Title: Serum lipidome of male C57BL/6 mice after nine months of chow or high-fat diet, with or without deoxycholic acid in drinking water

Male C57BL/6 mice were kept for nine months on standard chow or a high-fat diet, each with plain drinking water or water containing deoxycholic acid (DCA), and their serum lipids were profiled by untargeted reversed-phase LC-MS. DCA is a secondary bile acid made by gut bacteria. Here it stands in for the bile-rich reflux of gastroesophageal reflux disease, while the high-fat diet models obesity. The two diets differ in fat source as well as amount: the chow's fat comes from fish meal, vegetable oils and canola oil, and the high-fat diet's from lard and soybean oil.

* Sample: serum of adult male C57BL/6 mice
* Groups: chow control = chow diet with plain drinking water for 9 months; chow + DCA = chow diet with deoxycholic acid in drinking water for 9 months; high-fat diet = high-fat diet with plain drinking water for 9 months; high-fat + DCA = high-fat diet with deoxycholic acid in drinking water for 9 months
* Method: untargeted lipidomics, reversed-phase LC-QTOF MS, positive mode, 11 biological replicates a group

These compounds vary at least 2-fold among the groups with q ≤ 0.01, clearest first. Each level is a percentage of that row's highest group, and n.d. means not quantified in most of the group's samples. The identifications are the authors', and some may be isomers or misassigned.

TG 18:1_20:4_22:6: chow control = 34, chow + DCA = 9, high-fat diet = 100, high-fat + DCA = 40; PC 18:0_20:4: chow control = 43, chow + DCA = 13, high-fat diet = 100, high-fat + DCA = 74; TG 16:0_22:6_22:6: chow control = 88, chow + DCA = 10, high-fat diet = 100, high-fat + DCA = 66; PE 34:2: chow control = 69, chow + DCA = 100, high-fat diet = 18, high-fat + DCA = 37; PC 33:2: chow control = 42, chow + DCA = 100, high-fat diet = 16, high-fat + DCA = 20; PE 18:1_22:6: chow control = 83, chow + DCA = 100, high-fat diet = 17, high-fat + DCA = 52; TG 18:1_22:5_22:6: chow control = 46, chow + DCA = 15, high-fat diet = 100, high-fat + DCA = 53; TG 18:1_20:5_22:6: chow control = 72, chow + DCA = 19, high-fat diet = 100, high-fat + DCA = 63; LPC 15:0: chow control = 42, chow + DCA = 100, high-fat diet = 22, high-fat + DCA = 24; CE 22:6: chow control = 26, chow + DCA = 18, high-fat diet = 100, high-fat + DCA = 54; PC 38:8: chow control = 78, chow + DCA = 100, high-fat diet = 27, high-fat + DCA = 58; TG 18:1_22:6_22:6: chow control = 89, chow + DCA = 21, high-fat diet = 100, high-fat + DCA = 73; TG 16:0_18:0_18:1: chow control = 41, chow + DCA = 27, high-fat diet = 100, high-fat + DCA = 83; Cer 18:1;O2/22:0: chow control = 50, chow + DCA = 27, high-fat diet = 100, high-fat + DCA = 58; LPE 20:4: chow control = 86, chow + DCA = 30, high-fat diet = 100, high-fat + DCA = 79; TG 18:1_22:6_24:6: chow control = 25, chow + DCA = 15, high-fat diet = 100, high-fat + DCA = 63; PE 36:3: chow control = 84, chow + DCA = 100, high-fat diet = 25, high-fat + DCA = 64; LPC 20:4: chow control = 60, chow + DCA = 33, high-fat diet = 100, high-fat + DCA = 83; PC 16:0_16:1: chow control = 53, chow + DCA = 100, high-fat diet = 36, high-fat + DCA = 55; TG 16:1_16:1_22:6: chow control = 100, chow + DCA = 20, high-fat diet = 26, high-fat + DCA = 31; PC 19:0_20:4: chow control = 58, chow + DCA = 23, high-fat diet = 100, high-fat + DCA = 81; TG 18:2_22:6_22:6: chow control = 100, chow + DCA = 27, high-fat diet = 99, high-fat + DCA = 74.
PC 15:0_18:1: chow control = 55, chow + DCA = 100, high-fat diet = 39, high-fat + DCA = 49; SM 36:1;O2: chow control = 48, chow + DCA = 32, high-fat diet = 100, high-fat + DCA = 69; PE 38:6: chow control = 100, chow + DCA = 88, high-fat diet = 37, high-fat + DCA = 64; PC 16:0_18:3: chow control = 78, chow + DCA = 100, high-fat diet = 44, high-fat + DCA = 63; TG 18:0_18:1_20:4: chow control = 54, chow + DCA = 31, high-fat diet = 100, high-fat + DCA = 64; TG 16:1_18:2_18:3: chow control = 100, chow + DCA = 32, high-fat diet = 23, high-fat + DCA = 35; TG 18:1_18:1_22:4: chow control = 52, chow + DCA = 32, high-fat diet = 100, high-fat + DCA = 72; PC 20:3_22:5: chow control = 49, chow + DCA = 37, high-fat diet = 100, high-fat + DCA = 89; TG 16:1_16:1_18:3: chow control = 100, chow + DCA = 36, high-fat diet = 25, high-fat + DCA = 50; TG 16:0_18:1_22:5: chow control = 74, chow + DCA = 41, high-fat diet = 100, high-fat + DCA = 83; SM 36:2;O2: chow control = 67, chow + DCA = 38, high-fat diet = 100, high-fat + DCA = 82; TG 16:1_17:1_18:2: chow control = 100, chow + DCA = 71, high-fat diet = 28, high-fat + DCA = 52; TG 16:0_18:2_18:3: chow control = 100, chow + DCA = 54, high-fat diet = 30, high-fat + DCA = 57; PC 17:0_20:4: chow control = 35, chow + DCA = 33, high-fat diet = 100, high-fat + DCA = 67; LPC 20:3: chow control = 65, chow + DCA = 39, high-fat diet = 100, high-fat + DCA = 69; TG 18:1_18:1_20:3: chow control = 69, chow + DCA = 43, high-fat diet = 100, high-fat + DCA = 82; PC 31:0: chow control = 77, chow + DCA = 100, high-fat diet = 48, high-fat + DCA = 54; TG 18:0_18:0_18:1: chow control = 60, chow + DCA = 41, high-fat diet = 96, high-fat + DCA = 100; TG 16:1_18:2_22:6: chow control = 100, chow + DCA = 28, high-fat diet = 32, high-fat + DCA = 35; TG 16:1_16:1_18:2: chow control = 100, chow + DCA = 41, high-fat diet = 31, high-fat + DCA = 63; TG 15:0_16:1_18:2: chow control = 85, chow + DCA = 100, high-fat diet = 27, high-fat + DCA = 56; LPC 20:5: chow control = 100, chow + DCA = 84, high-fat diet = 48, high-fat + DCA = 90.
TG 14:0_16:0_18:1: chow control = 48, chow + DCA = 38, high-fat diet = 66, high-fat + DCA = 100; CE 20:5: chow control = 42, chow + DCA = 46, high-fat diet = 100, high-fat + DCA = 69; TG 18:1_20:1_20:3: chow control = 64, chow + DCA = 43, high-fat diet = 100, high-fat + DCA = 70; TG 14:0_16:1_16:1: chow control = 58, chow + DCA = 36, high-fat diet = 50, high-fat + DCA = 100; TG 15:0_18:1_18:2: chow control = 100, chow + DCA = 80, high-fat diet = 44, high-fat + DCA = 66; PC 15:0_22:6: chow control = 55, chow + DCA = 100, high-fat diet = 42, high-fat + DCA = 54; TG 16:1_16:1_16:1: chow control = 100, chow + DCA = 50, high-fat diet = 41, high-fat + DCA = 81.

Triacylglycerols carrying palmitoleate (16:1) and alpha-linolenate (18:3), such as TG 16:1_18:2_18:3, are highest in chow-fed controls, as expected from canola oil and greater de novo lipogenesis on a carbohydrate-rich diet. Arachidonate-containing PC and LPC, most DHA-rich triacylglycerols, CE 22:6, a very-long-chain ceramide and SM 36:1 peak with high-fat diet alone, while several PE species fall on it. Because the diets differ in fat composition and not only fat content, some species mainly reflect dietary fatty acids; the high-fat plus DCA group often sits between chow and high-fat diet alone.